Human THP-1 monocytes and PMA-derived macrophages polarized to M1-like or M2-like states, with and without fucoidan from Saccharina latissima (rows 1–289 of 1735)

THP-1 is a human monocytic leukaemia cell line. Here it was turned into non-polarized M0 macrophages with PMA and then pushed toward a pro-inflammatory M1-like state with IFN-gamma plus LPS, or an anti-inflammatory M2-like state with IL-4 plus IL-13, for 48 h. Polarization was done with or without 50 µg/ml native fucoidan, a sulfated polysaccharide from the brown alga Saccharina latissima that is reported to have anti-inflammatory activity. Whole-cell proteomes were compared across undifferentiated monocytes and the five macrophage states.

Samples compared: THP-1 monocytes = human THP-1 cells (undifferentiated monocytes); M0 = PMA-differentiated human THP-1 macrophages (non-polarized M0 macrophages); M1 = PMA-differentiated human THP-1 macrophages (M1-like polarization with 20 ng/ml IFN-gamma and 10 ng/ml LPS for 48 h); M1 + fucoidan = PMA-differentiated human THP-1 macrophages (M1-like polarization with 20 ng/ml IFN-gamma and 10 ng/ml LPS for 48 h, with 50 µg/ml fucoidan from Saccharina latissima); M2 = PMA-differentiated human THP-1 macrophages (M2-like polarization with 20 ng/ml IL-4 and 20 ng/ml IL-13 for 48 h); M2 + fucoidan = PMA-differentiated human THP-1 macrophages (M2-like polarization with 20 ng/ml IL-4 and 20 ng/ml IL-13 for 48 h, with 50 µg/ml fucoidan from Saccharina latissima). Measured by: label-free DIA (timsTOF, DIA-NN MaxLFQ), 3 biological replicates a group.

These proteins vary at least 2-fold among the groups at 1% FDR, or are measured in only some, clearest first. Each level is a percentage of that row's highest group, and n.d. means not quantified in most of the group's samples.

Gene,Protein id,Description,THP-1 monocytes,M0,M1,M1 + fucoidan,M2,M2 + fucoidan
APOE,P02649,Apolipoprotein E,1,100,80,88,74,77
GPNMB,Q14956,Transmembrane glycoprotein NMB,1,90,96,100,55,59
CTSB,P07858,Cathepsin B,2,55,85,100,52,66
PLD3,Q8IV08,5'-3' exonuclease PLD3,2,58,54,100,42,69
LGALS3,P17931,Galectin-3,3,77,67,71,100,90
CTSG,P08311,Cathepsin G,100,<1,<1,1,<1,<1
HLA-DRB1,P01911,"HLA class II histocompatibility antigen, DRB1 beta chain",5,2,100,64,10,17
ITGAM,P11215,Integrin alpha-M,2,51,48,28,100,56
FN1,P02751,Fibronectin,3,23,22,42,82,100
HLA-DRA,P01903,"HLA class II histocompatibility antigen, DR alpha chain",4,2,100,60,9,15
SQOR,Q9Y6N5,"Sulfide:quinone oxidoreductase, mitochondrial",5,79,100,87,74,68
LACTB,P83111,"Serine beta-lactamase-like protein LACTB, mitochondrial",5,74,100,84,63,63
IL4I1,Q96RQ9,L-amino-acid oxidase,4,55,60,88,84,100
PC,P11498,"Pyruvate carboxylase, mitochondrial",5,96,95,100,73,73
ICAM1,P05362,Intercellular adhesion molecule 1,2,41,100,72,60,73
CTSZ,Q9UBR2,Cathepsin Z,6,54,100,82,71,87
STAT1,P42224,Signal transducer and activator of transcription 1-alpha/beta,14,7,100,83,7,8
TMT1A,Q9H8H3,Thiol S-methyltransferase TMT1A,5,100,85,90,68,68
MVP,Q14764,Major vault protein,7,35,100,70,38,35
NT5E,P21589,5'-nucleotidase,4,100,92,93,86,90
FABP3,P05413,"Fatty acid-binding protein, heart",5,100,72,79,90,89
CTSD,P07339,Cathepsin D,5,87,74,100,48,61
CYBB,P04839,NADPH oxidase 2,5,64,100,91,40,44
TYMP,P19971,Thymidine phosphorylase,6,45,100,61,34,39
ASAH1,Q13510,Acid ceramidase,4,95,98,100,64,67
ANXA2,P07355,Annexin A2,5,81,82,92,91,100
NIBAN2,Q96TA1,Protein Niban 2,6,94,84,83,100,93
ALOX5AP,P20292,Arachidonate 5-lipoxygenase-activating protein,2,100,71,67,57,64
SCARB2,Q14108,Lysosome membrane protein 2,7,98,96,100,81,77
ITGAX,P20702,Integrin alpha-X,6,100,78,50,93,57
PLIN2,Q99541,Perilipin-2,9,100,51,65,75,71
DYSF,O75923,Dysferlin,9,100,96,90,87,89
NCF2,P19878,Neutrophil cytosol factor 2,8,60,84,67,91,100
IL1RN,P18510,Interleukin-1 receptor antagonist protein,6,94,62,80,100,80
HLA-DPA1,P20036,"HLA class II histocompatibility antigen, DP alpha 1 chain",n.d.,n.d.,100,57,4,9
IFI16,Q16666,Gamma-interferon-inducible protein 16,9,34,100,66,32,33
TGM2,P21980,Protein-glutamine gamma-glutamyltransferase 2,6,8,8,7,72,100
RNASE2,P10153,Non-secretory ribonuclease,100,4,n.d.,n.d.,2,4
P2RX4,Q99571,P2X purinoceptor 4,8,100,99,92,66,72
MCM6,Q14566,DNA replication licensing factor MCM6,100,14,10,15,15,14
PLEKHO2,Q8TD55,Pleckstrin homology domain-containing family O member 2,12,87,100,92,71,80
MYO1E,Q12965,Unconventional myosin-Ie,6,90,98,99,94,100
MCM2,P49736,DNA replication licensing factor MCM2,100,14,9,13,13,13
TAP2,Q03519,Antigen peptide transporter 2,12,25,100,69,25,25
PDLIM1,O00151,PDZ and LIM domain protein 1,100,13,12,12,13,13
EVL,Q9UI08,Ena/VASP-like protein,8,67,79,70,89,100
VIM,P08670,Vimentin,12,86,100,93,98,89
PTGS1,P23219,Prostaglandin G/H synthase 1,4,85,69,73,95,100
MCM7,P33993,DNA replication licensing factor MCM7,100,14,8,14,15,13
DUT,P33316,"Deoxyuridine 5'-triphosphate nucleotidohydrolase, mitochondrial",100,12,10,12,13,12
MCM3,P25205,DNA replication licensing factor MCM3,100,14,9,12,13,12
CDK1,P06493,Cyclin-dependent kinase 1,100,11,6,11,8,10
CD74,P04233,HLA class II histocompatibility antigen gamma chain,16,7,100,53,16,24
TCIRG1,Q13488,V-type proton ATPase 116 kDa subunit a 3,8,93,84,100,78,80
HLA-DPB1,P04440,"HLA class II histocompatibility antigen, DP beta 1 chain",n.d.,n.d.,100,49,6,10
CTSS,P25774,Cathepsin S,9,47,100,74,48,44
COL6A1,P12109,Collagen alpha-1(VI) chain,3,29,20,27,91,100
GIMAP5,Q96F15,GTPase IMAP family member 5,7,23,100,88,18,18
PADI2,Q9Y2J8,Protein-arginine deiminase type-2,6,100,67,77,49,45
LGALS3BP,Q08380,Galectin-3-binding protein,10,13,100,52,6,10
NPL,Q9BXD5,N-acetylneuraminate lyase,6,96,100,87,59,66
TAP1,Q03518,Antigen peptide transporter 1,13,26,100,70,26,28
HK1,P19367,Hexokinase-1,15,100,98,97,92,96
GALM,Q96C23,Galactose mutarotase,13,85,90,84,93,100
CD44,P16070,CD44 antigen,9,67,69,74,88,100
PI4K2A,Q9BTU6,Phosphatidylinositol 4-kinase type 2-alpha,13,100,96,99,83,86
FBP1,P09467,"Fructose-1,6-bisphosphatase 1",13,92,63,70,97,100
GBP2,P32456,Guanylate-binding protein 2,4,n.d.,100,48,4,4
MCM4,P33991,DNA replication licensing factor MCM4,100,16,11,16,17,15
UHRF1,Q96T88,E3 ubiquitin-protein ligase UHRF1,100,6,n.d.,7,6,5
DNASE2,O00115,Deoxyribonuclease-2-alpha,11,76,95,100,65,79
WARS1,P23381,"Tryptophan--tRNA ligase, cytoplasmic",12,17,100,36,17,18
RAB13,P51153,Ras-related protein Rab-13,12,85,100,94,85,79
MCM5,P33992,DNA replication licensing factor MCM5,100,12,8,13,13,12
MMP14,P50281,Matrix metalloproteinase-14,15,91,76,83,98,100
SGPL1,O95470,Sphingosine-1-phosphate lyase 1,14,68,60,67,81,100
PM20D2,Q8IYS1,Xaa-Arg dipeptidase,100,15,9,12,13,13
PCNA,P12004,Proliferating cell nuclear antigen,100,18,14,17,16,17
HLA-DQB1,P01920,"HLA class II histocompatibility antigen, DQ beta 1 chain",n.d.,n.d.,100,45,5,10
SMC4,Q9NTJ3,Structural maintenance of chromosomes protein 4,100,14,12,16,14,13
ACSL1,P33121,Long-chain-fatty-acid--CoA ligase 1,16,93,100,99,78,78
CD209,Q9NNX6,CD209 antigen,3,n.d.,5,5,64,100
TYROBP,O43914,TYRO protein tyrosine kinase-binding protein,9,69,100,95,75,76
FUCA1,P04066,Tissue alpha-L-fucosidase,9,100,67,81,55,68
STMN1,P16949,Stathmin,100,14,8,12,12,14
SAMHD1,Q9Y3Z3,Deoxynucleoside triphosphate triphosphohydrolase SAMHD1,18,63,100,91,63,69
APOBR,Q0VD83,Apolipoprotein B receptor,16,89,100,95,87,92
ALDH2,P05091,"Aldehyde dehydrogenase, mitochondrial",100,17,21,18,13,12
PLCB2,Q00722,"1-phosphatidylinositol 4,5-bisphosphate phosphodiesterase beta-2",13,81,79,79,96,100
GBA1,P04062,Lysosomal acid glucosylceramidase,13,88,100,85,78,68
SLC25A20,O43772,Mitochondrial carnitine/acylcarnitine carrier protein,10,100,89,84,77,91
RNF213,Q63HN8,E3 ubiquitin-protein ligase RNF213,14,26,100,60,26,27
HMGCL,P35914,"Hydroxymethylglutaryl-CoA lyase, mitochondrial",13,100,94,89,87,84
ITGB7,P26010,Integrin beta-7,5,32,100,51,40,39
ERGIC1,Q969X5,Endoplasmic reticulum-Golgi intermediate compartment protein 1,15,100,90,88,95,90
RMDN3,Q96TC7,Regulator of microtubule dynamics protein 3,14,88,100,93,75,70
TGFB1,P01137,Transforming growth factor beta-1 proprotein,16,100,73,64,96,76
ANXA11,P50995,Annexin A11,16,76,100,89,86,87
CTSC,P53634,Dipeptidyl peptidase 1,14,24,26,24,87,100
MYOF,Q9NZM1,Myoferlin,13,78,100,95,81,83
ICAM3,P32942,Intercellular adhesion molecule 3,6,78,76,71,90,100
ACP2,P11117,Lysosomal acid phosphatase,16,100,95,94,85,80
DECR1,Q16698,"2,4-dienoyl-CoA reductase [(3E)-enoyl-CoA-producing], mitochondrial",17,78,100,92,77,72
NCEH1,Q6PIU2,Neutral cholesterol ester hydrolase 1,15,100,84,87,100,89
PHGDH,O43175,D-3-phosphoglycerate dehydrogenase,100,18,17,17,17,17
FCER1G,P30273,High affinity immunoglobulin epsilon receptor subunit gamma,28,47,100,88,18,24
KCTD12,Q96CX2,BTB/POZ domain-containing protein KCTD12,18,93,100,97,86,94
MICAL1,Q8TDZ2,[F-actin]-monooxygenase MICAL1,100,23,25,24,19,21
ANPEP,P15144,Aminopeptidase N,18,64,53,58,84,100
MPO,P05164,Myeloperoxidase,100,17,n.d.,n.d.,6,9
ATP6V0A1,Q93050,V-type proton ATPase 116 kDa subunit a 1,16,87,100,100,85,96
SMC2,O95347,Structural maintenance of chromosomes protein 2,100,16,12,17,16,15
NPC2,P61916,NPC intracellular cholesterol transporter 2,18,97,93,100,76,85
FASN,P49327,Fatty acid synthase,100,22,20,20,25,24
FCGR1A,P12314,High affinity immunoglobulin gamma Fc receptor I,52,37,100,70,15,18
SIAE,Q9HAT2,Sialate O-acetylesterase,14,99,87,95,100,99
THEMIS2,Q5TEJ8,Protein THEMIS2,14,86,90,100,68,82
CTSL,P07711,Procathepsin L,13,65,100,85,41,48
CD9,P21926,CD9 antigen,9,100,78,90,62,66
MARCKS,P29966,Myristoylated alanine-rich C-kinase substrate,10,33,100,77,21,27
RENBP,P51606,N-acylglucosamine 2-epimerase,17,90,91,100,65,74
CA2,P00918,Carbonic anhydrase 2,100,27,20,20,23,25
ANXA1,P04083,Annexin A1,19,56,60,63,79,100
RAB27A,P51159,Ras-related protein Rab-27A,100,24,25,25,18,20
NASP,P49321,Nuclear autoantigenic sperm protein,100,21,24,24,19,21
GTSF1,Q8WW33,Gametocyte-specific factor 1,100,22,14,19,26,24
GRK2,P25098,Beta-adrenergic receptor kinase 1,100,22,21,18,17,20
RNASEH2A,O75792,Ribonuclease H2 subunit A,100,20,19,21,19,19
PIK3AP1,Q6ZUJ8,Phosphoinositide 3-kinase adapter protein 1,100,13,20,17,18,14
ITGB5,P18084,Integrin beta-5,18,100,100,100,75,81
ITGAV,P06756,Integrin alpha-V,20,100,93,97,93,94
PSAP,P07602,Prosaposin,13,99,100,99,70,71
S100A6,P06703,Protein S100-A6,21,100,88,80,95,97
ITGB2,P05107,Integrin beta-2,20,100,84,86,93,86
SLC67A1,Q96BI1,Solute carrier family 67 member A1,15,86,97,100,71,81
TMEM87B,Q96K49,Transmembrane protein 87B,12,100,79,84,83,68
SOD2,P04179,"Superoxide dismutase [Mn], mitochondrial",10,50,100,67,37,37
LAP3,P28838,Cytosol aminopeptidase,22,32,100,67,38,38
TOM1,O60784,Target of Myb1 membrane trafficking protein,19,93,93,100,86,95
CTSH,P09668,Pro-cathepsin H,20,83,87,98,89,100
HEXB,P07686,Beta-hexosaminidase subunit beta,22,99,83,95,86,100
GK,P32189,Glycerol kinase,19,38,100,56,37,39
ARHGAP18,Q8N392,Rho GTPase-activating protein 18,21,91,100,100,78,83
PAFAH2,Q99487,"Platelet-activating factor acetylhydrolase 2, cytoplasmic",18,94,100,85,87,76
GSTK1,Q9Y2Q3,Glutathione S-transferase kappa 1,20,62,86,75,96,100
HEBP2,Q9Y5Z4,Heme-binding protein 2,100,26,20,21,25,25
LYZ,P61626,Lysozyme C,84,67,55,100,18,32
PNPO,Q9NVS9,Pyridoxine-5'-phosphate oxidase,20,84,76,83,100,96
APOL2,Q9BQE5,Apolipoprotein L2,n.d.,18,100,56,23,24
CKB,P12277,Creatine kinase B-type,30,20,20,18,78,100
RBM47,A0AV96,RNA-binding protein 47,15,63,100,85,85,87
ABCD1,P33897,ATP-binding cassette sub-family D member 1,19,89,100,96,82,77
NUCB2,P80303,Nucleobindin-2,100,30,23,26,27,24
WDFY4,Q6ZS81,WD repeat- and FYVE domain-containing protein 4,23,92,87,90,100,100
GPC4,O75487,Glypican-4,14,100,82,98,86,79
FAM107B,Q9H098,Protein FAM107B,100,22,15,19,15,17
ACAD8,Q9UKU7,"Isobutyryl-CoA dehydrogenase, mitochondrial",23,98,95,91,91,100
CD14,P08571,Monocyte differentiation antigen CD14,n.d.,82,100,92,20,24
NDRG2,Q9UN36,Protein NDRG2,18,100,71,84,98,89
STX12,Q86Y82,Syntaxin-12,21,84,94,86,85,100
RAB7B,Q96AH8,Ras-related protein Rab-7b,6,82,100,100,52,60
PPIF,P30405,"Peptidyl-prolyl cis-trans isomerase F, mitochondrial",14,89,79,87,96,100
LMNA,P02545,Prelamin-A/C,24,96,98,100,87,85
SATB1,Q01826,DNA-binding protein SATB1,100,14,10,18,15,19
MLYCD,O95822,"Malonyl-CoA decarboxylase, mitochondrial",17,100,90,92,93,89
TMEM63A,O94886,Mechanosensitive cation channel TMEM63A,15,98,99,100,92,92
ACAA2,P42765,"3-ketoacyl-CoA thiolase, mitochondrial",23,94,80,85,100,93
POR,P16435,NADPH--cytochrome P450 reductase,24,100,74,98,77,86
BAIAP2,Q9UQB8,BAR/IMD domain-containing adapter protein 2,22,85,76,74,95,100
DDX21,Q9NR30,Nucleolar RNA helicase 2,100,28,25,27,36,38
RRM1,P23921,Ribonucleoside-diphosphate reductase large subunit,100,19,n.d.,15,20,15
MBOAT7,Q96N66,Membrane-bound acylglycerophosphatidylinositol O-acyltransferase MBOAT7,18,74,98,100,80,90
KPNA2,P52292,Importin subunit alpha-1,100,32,22,29,35,37
CMAS,Q8NFW8,N-acylneuraminate cytidylyltransferase,23,98,93,100,83,84
HMGCS1,Q01581,"Hydroxymethylglutaryl-CoA synthase, cytoplasmic",100,25,30,28,23,26
STAT2,P52630,Signal transducer and activator of transcription 2,28,29,100,66,22,22
ABCB8,Q9NUT2,Mitochondrial potassium channel ATP-binding subunit,18,99,95,100,83,78
FUCA2,Q9BTY2,Plasma alpha-L-fucosidase,16,100,74,88,74,76
FAR1,Q8WVX9,Fatty acyl-CoA reductase 1,100,25,32,29,18,18
EML4,Q9HC35,Echinoderm microtubule-associated protein-like 4,25,91,98,90,100,95
LIPA,P38571,Lysosomal acid lipase/cholesteryl ester hydrolase,11,51,83,87,68,100
TOLLIP,Q9H0E2,Toll-interacting protein,24,100,88,92,98,91
ERMP1,Q7Z2K6,Endoplasmic reticulum metallopeptidase 1,26,100,82,87,90,93
BAK1,Q16611,Bcl-2 homologous antagonist/killer,16,96,100,82,82,77
TAPBP,O15533,Tapasin,21,26,100,63,29,30
DNMT1,P26358,DNA (cytosine-5)-methyltransferase 1,100,24,29,31,30,31
HLA-DMB,P28068,"HLA class II histocompatibility antigen, DM beta chain",n.d.,n.d.,100,47,n.d.,11
ASB6,Q9NWX5,Ankyrin repeat and SOCS box protein 6,15,85,100,92,62,54
ETHE1,O95571,"Persulfide dioxygenase ETHE1, mitochondrial",27,94,100,89,92,88
NEU1,Q99519,Sialidase-1,25,82,77,99,92,100
GBP5,Q96PP8,Guanylate-binding protein 5,4,n.d.,100,32,n.d.,n.d.
CTTN,Q14247,Src substrate cortactin,12,99,99,100,100,88
NPC1,O15118,NPC intracellular cholesterol transporter 1,24,90,100,90,85,87
ATP6V0D1,P61421,V-type proton ATPase subunit d 1,22,100,91,94,95,93
MTCH1,Q9NZJ7,Mitochondrial carrier homolog 1,21,100,99,92,84,90
ARHGAP15,Q53QZ3,Rho GTPase-activating protein 15,100,21,19,22,16,15
FERMT3,Q86UX7,Fermitin family homolog 3,24,100,95,100,86,93
GLIPR2,Q9H4G4,Golgi-associated plant pathogenesis-related protein 1,21,86,83,85,87,100
GALNT2,Q10471,Polypeptide N-acetylgalactosaminyltransferase 2,25,100,100,89,92,89
PNPLA6,Q8IY17,Patatin-like phospholipase domain-containing protein 6,27,86,87,90,100,96
CD40,P25942,Tumor necrosis factor receptor superfamily member 5,13,35,100,68,51,61
S100A10,P60903,Protein S100-A10,7,50,40,60,100,93
ADGRE5,P48960,Adhesion G protein-coupled receptor E5,21,84,100,92,69,69
DAB2,P98082,Disabled homolog 2,17,80,100,97,85,86
SLC38A7,Q9NVC3,Sodium-coupled neutral amino acid transporter 7,14,81,87,100,61,75
HS2ST1,Q7LGA3,Heparan sulfate 2-O-sulfotransferase 1,18,100,100,86,78,83
IRF8,Q02556,Interferon regulatory factor 8,100,11,17,13,13,13
ME1,P48163,NADP-dependent malic enzyme,26,100,93,89,91,96
MEF2D,Q14814,Myocyte-specific enhancer factor 2D,100,28,26,27,20,20
PSIP1,O75475,PC4 and SFRS1-interacting protein,100,26,26,26,20,17
H6PD,O95479,GDH/6PGL endoplasmic bifunctional protein,23,69,61,62,100,95
ACAA1,P09110,"3-ketoacyl-CoA thiolase, peroxisomal",21,99,92,100,95,95
MAD2L1,Q13257,Mitotic spindle assembly checkpoint protein MAD2A,100,20,19,19,21,20
GNS,P15586,N-acetylglucosamine-6-sulfatase,26,85,95,89,92,100
CORO1C,Q9ULV4,Coronin-1C,28,100,89,89,90,90
BLVRB,P30043,Flavin reductase (NADPH),20,89,91,98,84,100
B2M,P61769,Beta-2-microglobulin,23,37,100,85,34,41
ABHD16A,O95870,Phosphatidylserine lipase ABHD16A,24,79,100,96,82,85
TIMP1,P01033,Metalloproteinase inhibitor 1,21,79,62,93,81,100
FAHD1,Q6P587,"Oxaloacetate tautomerase FAHD1, mitochondrial",20,97,94,81,87,100
ASL,P04424,Argininosuccinate lyase,26,100,79,84,90,88
PURB,Q96QR8,Transcriptional regulator protein Pur-beta,25,94,93,89,100,95
HM13,Q8TCT9,Signal peptide peptidase,16,100,98,96,75,78
LGALS9,O00182,Galectin-9,22,61,100,91,59,59
PLA2G15,Q8NCC3,Lysosomal phospholipase A and acyltransferase,24,100,83,92,75,69
CYP2S1,Q96SQ9,Cytochrome P450 2S1,19,100,81,83,76,73
SPN,P16150,Leukosialin,100,28,25,28,51,49
CSTB,P04080,Cystatin-B,20,100,73,81,100,96
BRD3,Q15059,Bromodomain-containing protein 3,100,24,21,16,21,23
PLOD1,Q02809,"Procollagen-lysine,2-oxoglutarate 5-dioxygenase 1",22,97,81,85,100,95
SORT1,Q99523,Sortilin,n.d.,28,62,47,99,100
RRM2,P31350,Ribonucleoside-diphosphate reductase subunit M2,100,23,24,10,21,15
UBE2L6,O14933,Ubiquitin/ISG15-conjugating enzyme E2 L6,13,n.d.,100,58,20,20
RNASEH2C,Q8TDP1,Ribonuclease H2 subunit C,100,17,20,23,21,18
CD276,Q5ZPR3,CD276 antigen,21,87,70,79,93,100
PAICS,P22234,Bifunctional phosphoribosylaminoimidazole carboxylase/phosphoribosylaminoimidazole succinocarboxamide synthetase,100,33,26,26,30,31
ACOT1,Q86TX2,Acyl-coenzyme A thioesterase 1,29,96,100,92,82,81
BYSL,Q13895,Bystin,100,24,26,23,30,34
SLC35A4,L0R6Q1,SLC35A4 upstream open reading frame protein,18,87,78,91,100,77
MECP2,P51608,Methyl-CpG-binding protein 2,24,100,92,85,83,75
GLUL,P15104,Glutamine synthetase,23,93,100,91,53,63
STK26,Q9P289,Serine/threonine-protein kinase 26,100,27,24,22,23,24
OAS3,Q9Y6K5,2'-5'-oligoadenylate synthase 3,18,45,100,71,35,47
DPYSL3,Q14195,Dihydropyrimidinase-related protein 3,23,100,82,81,82,81
ATP5F1C,P36542,"ATP synthase F(1) complex subunit gamma, mitochondrial",31,100,88,92,96,91
SCPEP1,Q9HB40,Retinoid-inducible serine carboxypeptidase,24,69,100,83,66,72
TOP2A,P11388,DNA topoisomerase 2-alpha,100,19,15,18,16,14
ITGA4,P13612,Integrin alpha-4,100,21,24,25,23,26
SDSL,Q96GA7,Serine dehydratase-like,26,97,95,100,82,89
PCCB,P05166,"Propionyl-CoA carboxylase beta chain, mitochondrial",30,100,86,90,89,86
ZCCHC3,Q9NUD5,Zinc finger CCHC domain-containing protein 3,100,28,21,26,29,34
TGFBI,Q15582,Transforming growth factor-beta-induced protein ig-h3,17,57,62,74,78,100
VWA5A,O00534,von Willebrand factor A domain-containing protein 5A,16,100,68,72,84,86
SLC25A24,Q6NUK1,Mitochondrial adenyl nucleotide antiporter SLC25A24,27,100,91,92,84,85
ITFG1,Q8TB96,T-cell immunomodulatory protein,22,100,75,88,94,97
GM2A,P17900,Ganglioside GM2 activator,26,89,100,95,70,67
CYC1,P08574,"Cytochrome c1, heme protein, mitochondrial",27,100,82,88,93,79
PCCA,P05165,"Propionyl-CoA carboxylase alpha chain, mitochondrial",28,100,83,88,90,87
ACP3,P15309,Prostatic acid phosphatase,22,100,79,91,78,83
PPP3CA,Q08209,Protein phosphatase 3 catalytic subunit alpha,100,32,31,31,31,34
EEPD1,Q7L9B9,Endonuclease/exonuclease/phosphatase family domain-containing protein 1,26,86,61,79,82,100
GCLC,P48506,Glutamate--cysteine ligase catalytic subunit,27,100,89,98,82,90
GPT2,Q8TD30,Alanine aminotransferase 2,100,n.d.,n.d.,n.d.,n.d.,7
HAT1,O14929,Histone acetyltransferase type B catalytic subunit,100,30,29,29,31,30
TWF2,Q6IBS0,Twinfilin-2,27,92,79,85,100,98
SPRYD4,Q8WW59,SPRY domain-containing protein 4,23,95,91,100,87,81
FHL3,Q13643,Four and a half LIM domains protein 3,26,97,74,76,100,99
LGMN,Q99538,Legumain,n.d.,37,77,100,15,34
LPXN,O60711,Leupaxin,26,94,91,98,82,100
VRK1,Q99986,Serine/threonine-protein kinase VRK1,100,31,27,32,27,25
TDRD7,Q8NHU6,Tudor domain-containing protein 7,100,21,22,22,18,14
DBN1,Q16643,Drebrin,23,73,83,76,100,90
ABHD12,Q8N2K0,Lysophosphatidylserine lipase ABHD12,32,86,100,95,86,89
CDK2,P24941,Cyclin-dependent kinase 2,100,28,24,28,27,22
TMBIM6,P55061,Bax inhibitor 1,16,69,100,72,62,77
CNDP2,Q96KP4,Cytosolic non-specific dipeptidase,30,76,100,87,76,86
HK2,P52789,Hexokinase-2,29,96,81,74,100,90
TMEM106A,Q96A25,Transmembrane protein 106A,14,73,100,99,67,55
PSPH,P78330,Phosphoserine phosphatase,100,33,29,27,36,37
C2,P06681,Complement C2,n.d.,28,100,72,24,30
IQGAP2,Q13576,Ras GTPase-activating-like protein IQGAP2,30,71,100,87,81,81
GOT2,P00505,"Aspartate aminotransferase, mitochondrial",29,100,85,85,100,96
NUCB1,Q02818,Nucleobindin-1,27,87,97,99,92,100
OGDH,Q02218,2-oxoglutarate dehydrogenase complex component E1,32,100,95,98,88,85
CDK6,Q00534,Cyclin-dependent kinase 6,100,23,26,27,25,25
IFNGR1,P15260,Interferon gamma receptor 1,25,84,83,84,95,100
TMPPE,Q6ZT21,Transmembrane protein with metallophosphoesterase domain,19,100,80,94,87,90
PSTPIP1,O43586,Proline-serine-threonine phosphatase-interacting protein 1,28,88,84,72,96,100
RAB31,Q13636,Ras-related protein Rab-31,28,90,98,89,98,100

Cathepsin G is high in undifferentiated THP-1 cells and falls to about 1% of that level in every macrophage state, while apolipoprotein E is nearly absent from the monocytes and appears on differentiation. The MHC class II chains HLA-DRA and HLA-DRB1 and STAT1 peak in M1-like cells and are lower when fucoidan is present during M1 polarization; SAMD9L is not detected in the M0 or M2-like groups. THP-1-derived macrophages are a leukaemia-line model and may not behave exactly like primary human macrophages. The three replicates per group are independent cultures of this one cell line, not samples from different individuals.